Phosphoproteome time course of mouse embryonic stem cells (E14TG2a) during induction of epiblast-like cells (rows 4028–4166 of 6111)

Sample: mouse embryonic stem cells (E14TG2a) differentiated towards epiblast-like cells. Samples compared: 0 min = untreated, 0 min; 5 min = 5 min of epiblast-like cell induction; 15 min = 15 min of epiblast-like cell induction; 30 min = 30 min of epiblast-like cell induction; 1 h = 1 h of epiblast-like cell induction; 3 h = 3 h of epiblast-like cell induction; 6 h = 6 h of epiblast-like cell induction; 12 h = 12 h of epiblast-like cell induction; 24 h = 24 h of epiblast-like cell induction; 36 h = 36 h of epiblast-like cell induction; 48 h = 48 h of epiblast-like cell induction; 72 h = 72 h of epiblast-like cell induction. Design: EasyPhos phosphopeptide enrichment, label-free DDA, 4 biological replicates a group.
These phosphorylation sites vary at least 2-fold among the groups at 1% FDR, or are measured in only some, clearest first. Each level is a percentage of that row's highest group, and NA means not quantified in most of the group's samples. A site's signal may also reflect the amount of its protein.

symbol	site	accession	protein	0 min	5 min	15 min	30 min	1 h	3 h	6 h	12 h	24 h	36 h	48 h	72 h
Riok2	S437	Q9CQS5	Serine/threonine-protein kinase RIO2	42	31	37	48	55	57	61	76	60	74	85	100
Ct55	S34	Q14BQ3	Cancer/testis antigen 55	30	NA	NA	NA	40	NA	26	NA	38	100	72	NA
Arhgap32	S712	Q811P8	Rho GTPase-activating protein 32	33	69	75	80	100	64	58	41	31	29	32	32
Terf2ip	S200	Q91VL8	Telomeric repeat-binding factor 2-interacting protein 1	100	95	88	26	72	58	69	68	50	32	35	26
Msh6	S227	P54276	DNA mismatch repair protein Msh6	35	32	31	31	43	39	37	45	48	32	87	100
Ncl	S67	P09405	Nucleolin	91	54	71	32	51	60	93	53	76	100	84	88
Dennd5a	T1079	Q6PAL8	DENN domain-containing protein 5A	73	67	66	36	46	82	100	73	61	28	29	63
Dst	S2717	Q91ZU6	Dystonin	53	48	37	48	61	100	71	73	54	50	42	30
Rfx7	S1165	F8VPJ6	DNA-binding protein RFX7	35	54	59	52	54	65	51	77	92	100	62	44
Zscan4c	S238	Q80VJ6	Zinc finger and SCAN domain containing protein 4C	28	37	63	100	54	26	18	14	8	5	NA	NA
8030462N17Rik	S73	Q0VAW6	Arkadia (RNF111) N-terminal like PKA signaling regulator 2N	NA	18	NA	NA	40	100	NA	81	58	NA	NA	63
Zfp395	S444	E9Q5N9	Zinc finger protein 395	NA	100	85	92	76	50	57	NA	35	35	26	NA
Ddx27	S133	Q921N6	Probable ATP-dependent RNA helicase DDX27	25	36	65	100	85	68	72	46	41	43	37	55
Zbtb21	S411	E9Q3R9	Zinc finger and BTB domain containing 21	82	81	84	100	91	44	35	30	24	46	19	41
Gprc5b	S355	Q923Z0	G-protein coupled receptor family C group 5 member B	83	100	73	65	43	54	45	48	49	46	49	33
S1pr2	S329	P52592	Sphingosine 1-phosphate receptor 2	36	100	92	23	50	NA	NA	NA	11	64	30	NA
Trim56	S376	Q80VI1	E3 ubiquitin-protein ligase TRIM56	34	29	48	43	26	NA	42	42	29	NA	43	100
Lrrfip1	S302	Q3UZ39	Leucine-rich repeat flightless-interacting protein 1	NA	NA	25	NA	NA	NA	NA	26	NA	44	64	100
Eps15	S816	P42567	Epidermal growth factor receptor substrate 15	60	73	66	92	100	72	60	42	42	44	37	50
Blm	T342	O88700	RecQ-like DNA helicase BLM	56	43	40	37	27	36	57	70	95	100	81	89
Asap3	S786	Q5U464	Arf-GAP with SH3 domain, ANK repeat and PH domain-containing protein 3	85	80	68	100	79	80	74	95	54	49	43	20
C2cd2l	S468	Q80X80	Phospholipid transfer protein C2CD2L	42	21	38	65	58	60	100	55	NA	NA	NA	NA
Hps4	S478	Q99KG7	BLOC-3 complex member HPS4	29	58	79	65	100	94	66	39	35	44	39	47
Clasp2	S20	Q8BRT1	CLIP-associating protein 2	100	20	22	32	NA	28	41	28	27	24	NA	25
Mki67	S1723	E9PVX6	Proliferation marker protein Ki-67	52	48	47	24	45	42	100	49	80	99	79	95
Tacc2	S642	Q9JJG0	Transforming acidic coiled-coil-containing protein 2	100	59	72	81	90	88	74	54	35	28	22	57
Lsm11	S15	Q8BUV6	U7 snRNA-associated Sm-like protein LSm11	24	56	58	60	67	46	36	39	33	32	70	100
Golm1	S213	Q91XA2	Golgi membrane protein 1	68	37	40	NA	NA	NA	27	34	100	55	77	42
Setdb1	S1168	O88974	Histone-lysine N-methyltransferase SETDB1	60	42	48	32	34	35	50	51	48	100	74	62
Map1b	S992	P14873	Microtubule-associated protein 1B	23	37	27	75	78	61	47	42	30	86	89	100
Marf1	S715	Q8BJ34	Meiosis regulator and mRNA stability factor 1	39	100	82	88	NA	NA	36	NA	33	29	NA	NA
Kdm2b	S853	Q6P1G2	Lysine-specific demethylase 2B	NA	NA	26	NA	NA	NA	NA	NA	100	60	26	NA
Med14	S1147	A2ABV5	Mediator of RNA polymerase II transcription subunit 14	96	44	32	100	43	26	49	86	17	72	64	40
Dlg1	S448	Q811D0	Disks large homolog 1	32	64	100	85	57	40	34	34	31	29	26	31
Riok2	S481	Q9CQS5	Serine/threonine-protein kinase RIO2	23	38	35	46	50	44	66	74	61	98	100	89
Crmp1	S8	P97427	Dihydropyrimidinase-related protein 1	NA	NA	NA	NA	NA	NA	NA	NA	58	100	32	70
Casp7	S18	P97864	Caspase-7	69	69	72	58	63	100	74	86	54	35	24	44
Zfhx2	S1838	Q2MHN3	Zinc finger homeobox protein 2	68	67	39	98	100	81	68	36	36	29	NA	21
Srsf11	S351	F6RDI8	Serine and arginine-rich splicing factor 11	66	67	63	48	40	55	57	51	51	62	70	100
Sema6a	S701	O35464	Semaphorin-6A	NA	NA	NA	NA	NA	NA	NA	NA	NA	23	NA	100
Zfml	S629	E9QML5	Zinc finger protein 638	51	35	18	52	NA	24	NA	74	39	51	100	71
Midn	S212	Q3TPJ7	Midnolin	NA	12	67	79	92	100	18	16	19	26	NA	17
Arhgap11a	S659	Q80Y19	Rho GTPase-activating protein 11A	47	45	46	49	52	85	100	20	63	55	55	68
Tipin	S191	Q91WA1	TIMELESS-interacting protein	33	34	31	27	40	42	62	52	75	100	58	68
Csrnp1	S523	P59054	Cysteine/serine-rich nuclear protein 1	25	25	26	27	35	100	45	27	95	96	42	29
Lmna	S392	P48678	Prelamin-A/C	54	33	43	44	42	61	94	68	94	100	63	26
Gtf3c1	S560	Q8K284	General transcription factor 3C polypeptide 1	31	NA	34	NA	25	NA	NA	50	NA	100	68	NA
Gle1	S104	Q8R322	mRNA export factor GLE1	30	79	93	100	80	53	25	53	30	36	45	63
Twist1	S68	P26687	Twist-related protein 1	NA	24	31	NA	NA	100	98	31	47	40	NA	61
Brwd1	S1784	Q921C3	Bromodomain and WD repeat-containing protein 1	100	62	61	60	61	90	95	95	54	42	39	37
Sf3b1	S332	Q99NB9	Splicing factor 3B subunit 1	20	45	43	100	99	66	64	54	51	59	63	57
Amph	S272	Q7TQF7	Amphiphysin	34	70	100	37	46	39	16	NA	NA	NA	NA	NA
Cep170b	S1166	Q80U49	Centrosomal protein of 170 kDa protein B	87	100	80	43	34	25	32	34	NA	35	38	33
Eml4	S146	Q3UMY5	Echinoderm microtubule-associated protein-like 4	85	50	49	47	51	60	91	100	82	73	73	91
Pnn	S380	O35691	Pinin	44	35	37	36	33	27	34	27	26	22	83	100
Ccnf	S563	P51944	Cyclin-F	52	NA	6	100	46	30	46	NA	63	71	NA	NA
Nup98	S1038	Q6PFD9	Nuclear pore complex protein Nup98-Nup96	43	61	100	26	22	20	13	NA	14	NA	NA	19
Rfx7	S1125	F8VPJ6	DNA-binding protein RFX7	89	62	51	82	71	59	53	93	78	100	70	22
Stim2	S518	P83093	Stromal interaction molecule 2	NA	38	46	35	29	NA	31	NA	27	100	49	66
Araf	S157	P04627	Serine/threonine-protein kinase A-Raf	97	100	92	56	51	35	46	53	49	34	44	47
Lsg1	S271	Q3UM18	Large subunit GTPase 1 homolog	47	37	34	32	35	28	30	59	50	77	100	63
Vamp4	S30	O70480	Vesicle-associated membrane protein 4	100	93	77	89	69	53	50	50	45	33	40	69
Slc19a2	S492	Q9EQN9	Thiamine transporter 1	NA	13	23	22	34	78	69	82	100	35	54	37
Tnfrsf19	S273	Q9JLL3	Tumor necrosis factor receptor superfamily member 19	NA	79	91	100	93	41	39	37	NA	NA	NA	NA
Eif5b	S108	Q05D44	Eukaryotic translation initiation factor 5B	43	93	55	77	90	100	86	45	28	30	52	53
Tpr	S2118	F6ZDS4	Nucleoprotein TPR	NA	20	14	13	NA	NA	NA	NA	NA	NA	100	43
Atxn7l2	S127	B7ZCC4	Ataxin 7-like 2	75	62	59	53	39	56	78	65	81	91	100	94
Nav2	S229	V9GXT3	Neuron navigator 2	NA	NA	25	NA	NA	NA	NA	NA	27	100	99	NA
Caprin2	S634	Q05A80	Caprin-2	19	NA	26	49	100	80	61	69	78	21	NA	NA
Ep400	S321	Q8CHI8	E1A-binding protein p400	47	74	100	95	98	47	55	40	61	56	42	33
Tomm20	S138	Q9DCC8	Mitochondrial import receptor subunit TOM20 homolog	64	100	76	53	70	24	20	24	35	31	70	35
Garem1	S742	Q3UFT3	GRB2-associated and regulator of MAPK protein	NA	NA	32	45	100	66	45	31	40	NA	37	40
Zeb1	S682	Q64318	Zinc finger E-box-binding homeobox 1	96	100	52	34	44	62	88	99	61	23	NA	NA
Sf3b2	S290	Q3UJB0	Splicing factor 3B subunit 2	52	47	49	89	61	57	62	100	69	93	38	30
R3hdm1	S282	E9Q9Q2	cAMP-regulated phosphoprotein 21	100	90	88	45	NA	NA	NA	NA	NA	40	51	70
Chd8	S551	Q09XV5	Chromodomain-helicase-DNA-binding protein 8	68	41	NA	31	29	51	64	100	82	87	72	76
Klf6	T147	O08584	Krueppel-like factor 6	NA	NA	NA	NA	NA	76	NA	25	22	NA	NA	100
Mical3	S1171 and/or S1179	Q8CJ19	[F-actin]-monooxygenase MICAL3	37	73	77	65	100	86	52	31	28	NA	NA	NA
Nfx1	S51	B1AY10	Transcriptional repressor NF-X1	61	43	44	42	52	64	60	76	83	100	90	48
Cavin3	S165 and/or S166	Q91VJ2	Caveolae-associated protein 3	NA	NA	NA	NA	NA	NA	100	21	NA	NA	NA	NA
Cep170b	S1122	Q80U49	Centrosomal protein of 170 kDa protein B	NA	39	28	39	NA	32	27	23	41	47	54	100
Mast4	S2329 and/or S2331	Q811L6	Microtubule-associated serine/threonine-protein kinase 4	100	64	60	NA	48	44	67	41	81	33	NA	29
Arhgef16	S9	Q3U5C8	Rho guanine nucleotide exchange factor 16	NA	NA	NA	NA	13	19	NA	NA	NA	NA	11	100
Kif20b	S485	Q80WE4	Kinesin-like protein KIF20B	32	NA	NA	NA	31	NA	28	47	64	100	66	38
Gse1	S826 and/or S828	Q3U3C9	Genetic suppressor element 1	35	21	48	47	31	36	45	63	32	48	75	100
Nfatc2ip	S238	O09130	NFATC2-interacting protein	NA	19	21	94	100	39	NA	26	NA	NA	NA	NA
Ptpn21	S377	Q62136	Tyrosine-protein phosphatase non-receptor type 21	43	43	47	45	34	39	33	39	NA	NA	36	100
Tmem131	S1512	O70472	Transmembrane protein 131	NA	19	NA	31	38	48	60	62	58	100	91	56
Apc	S2674	Q61315	Adenomatous polyposis coli protein	63	92	90	83	100	NA	76	37	47	43	41	47
Ythdc2	S1236	B2RR83	3'-5' RNA helicase YTHDC2	100	55	42	34	37	50	56	56	67	83	97	72
Bcor	S1348	Q8CGN4	BCL-6 corepressor	60	47	35	34	30	45	60	64	87	100	75	89
Baz1a	T732	O88379	Bromodomain adjacent to zinc finger domain protein 1A	41	70	70	77	71	77	100	78	52	31	34	51
Lrba	S2057	Q9ESE1	Lipopolysaccharide-responsive and beige-like anchor protein	100	88	72	68	58	53	41	32	40	NA	33	51
Dlgap5	S328	Q8K4R9	Disks large-associated protein 5	51	92	74	100	84	75	64	46	54	64	46	41
Fam117a	S305	Q7TNF9	Protein FAM117A	87	81	70	87	100	74	57	85	66	43	41	31
Tp53bp1	S631 and/or S632	P70399	TP53-binding protein 1	33	30	36	NA	NA	34	33	29	29	65	76	100
Urb1	S17	Q571H0	Nucleolar pre-ribosomal-associated protein 1	42	39	45	28	48	53	60	51	60	100	65	61
Pkp2	S232 and/or S235	Q9CQ73	Plakophilin-2	NA	NA	NA	NA	NA	NA	26	58	64	100	89	54
Dennd4c	S987	A6H8H2	DENN domain-containing protein 4C	100	50	NA	21	NA	NA	NA	20	NA	NA	NA	34
Osbpl11	S186	Q8CI95	Oxysterol-binding protein	100	72	45	50	46	57	62	64	68	49	31	36
Hdac6	T29	Q9Z2V5	Protein deacetylase HDAC6	49	69	51	49	41	33	25	34	71	100	74	46
Pex14	S232	Q9R0A0	Peroxisomal membrane protein PEX14	42	84	96	100	99	47	27	NA	43	26	NA	NA
Bltp1	S2755	A2AAE1	Bridge-like lipid transfer protein family member 1	100	75	71	71	63	63	74	82	60	46	34	55
Epb4.1l1	T475	A2AUK5	Band 4.1-like protein 1	37	47	97	74	82	100	34	22	34	21	NA	NA
Acin1	S479	Q9JIX8	Apoptotic chromatin condensation inducer in the nucleus	100	75	71	74	67	66	65	56	51	38	45	59
Flywch1	S294	Q8CI03	FLYWCH-type zinc finger-containing protein 1	35	NA	NA	37	NA	NA	NA	18	21	62	100	70
Abcc1	S289	O35379	Multidrug resistance-associated protein 1	100	54	54	43	39	27	28	33	NA	NA	NA	50
Ap3d1	S760	O54774	AP-3 complex subunit delta-1	77	93	90	100	94	87	65	59	49	53	55	53
Arfgap3	T202	Q9D8S3	ADP-ribosylation factor GTPase-activating protein 3	100	54	NA	38	51	NA	38	29	52	NA	NA	NA
Nefm	S715	P08553	Neurofilament medium polypeptide	33	28	31	29	63	50	44	100	40	70	20	19
Hmgn1	S84	P18608	Non-histone chromosomal protein HMG-14	53	31	45	29	39	46	56	43	39	24	51	100
Ccnyl1	S111	D3YUJ3	Cyclin-Y-like protein 1	38	20	32	50	70	88	74	100	62	61	61	84
Gatad2b	S487	Q8VHR5	Transcriptional repressor p66-beta	75	100	76	61	40	42	44	40	50	42	36	35
Rps2	S264	P25444	Small ribosomal subunit protein uS5	79	59	32	49	NA	43	69	60	67	69	100	99
Tjp2	S684	Q9Z0U1	Tight junction protein 2	48	49	25	79	60	75	87	100	90	80	73	46
Elac2	S191	Q80Y81	Zinc phosphodiesterase ELAC protein 2	30	46	45	39	43	49	52	54	58	80	100	66
Kif13b	T1653	E9Q4K7	Kinesin-like protein	100	65	52	38	45	39	31	30	35	20	NA	19
Tsr3	S24	Q5HZH2	18S rRNA aminocarboxypropyltransferase	NA	29	32	29	43	54	52	57	63	100	50	70
Ddhd1	S370 and/or S374	Q80YA3	Phospholipase DDHD1	43	57	53	56	68	64	100	82	69	42	44	40
Kmt2a	S3510	P55200	Histone-lysine N-methyltransferase 2A	66	29	41	31	28	57	55	73	40	46	88	100
Nes	S731	Q6P5H2	Nestin	NA	NA	21	NA	NA	NA	NA	NA	NA	NA	NA	100
Dennd4b	S736	Q3U1Y4	DENN domain-containing protein 4B	64	39	35	34	73	100	90	NA	38	NA	21	77
Rffl	S240 and/or S243	Q6ZQM0	E3 ubiquitin-protein ligase rififylin	76	35	35	36	40	74	94	100	55	59	51	68
Fnip1	S174	Q68FD7	Folliculin-interacting protein 1	100	91	66	65	64	66	72	45	31	34	21	34
Clasp1	S1193	Q80TV8	CLIP-associating protein 1	37	38	35	62	78	75	77	100	81	65	66	72
Camsap3	S1083	Q80VC9	Calmodulin-regulated spectrin-associated protein 3	58	100	100	63	49	48	45	50	70	69	54	29
Zfp36l2	S460	P23949	mRNA decay activator protein ZFP36L2	NA	32	NA	30	33	50	35	39	38	92	100	50
Mtbp	S701	Q8BJS8	Mdm2-binding protein	31	86	77	100	59	15	47	37	23	24	NA	31
Dock7	S1422	Q8R1A4	Dedicator of cytokinesis protein 7	69	100	81	54	55	46	26	42	38	50	54	37
Pi4kb	S277	Q8BKC8	Phosphatidylinositol 4-kinase beta	78	100	72	94	77	34	42	63	53	42	NA	20
Ercc6l	T1073	Q8BHK9	DNA excision repair protein ERCC-6-like	48	66	60	22	32	58	76	55	83	100	83	66
Atf6b	S86	O35451	Cyclic AMP-dependent transcription factor ATF-6 beta	NA	77	NA	100	NA	NA	26	NA	22	58	29	28
Cep170b	T971	Q80U49	Centrosomal protein of 170 kDa protein B	33	71	71	100	26	NA	NA	NA	35	NA	NA	NA
Dcaf10	S96	A2AKB9	DDB1- and CUL4-associated factor 10	49	57	57	25	53	64	71	60	93	86	72	100
Ppp2r5e	S30	Q61151	Serine/threonine-protein phosphatase 2A 56 kDa regulatory subunit epsilon isoform	NA	23	40	74	100	25	NA	23	NA	22	11	NA
Maco1	S332	Q7TQE6	Macoilin	50	45	40	32	NA	51	60	51	76	76	92	100
Safb	S626	D3YXK2	Scaffold attachment factor B1	100	86	66	48	49	44	49	51	50	45	37	37
Marcks	S26	P26645	Myristoylated alanine-rich C-kinase substrate	NA	NA	34	34	NA	29	44	54	88	100	89	NA
Ftsj3	S576	Q9DBE9	pre-rRNA 2'-O-ribose RNA methyltransferase FTSJ3	37	25	36	29	32	47	44	71	56	52	66	100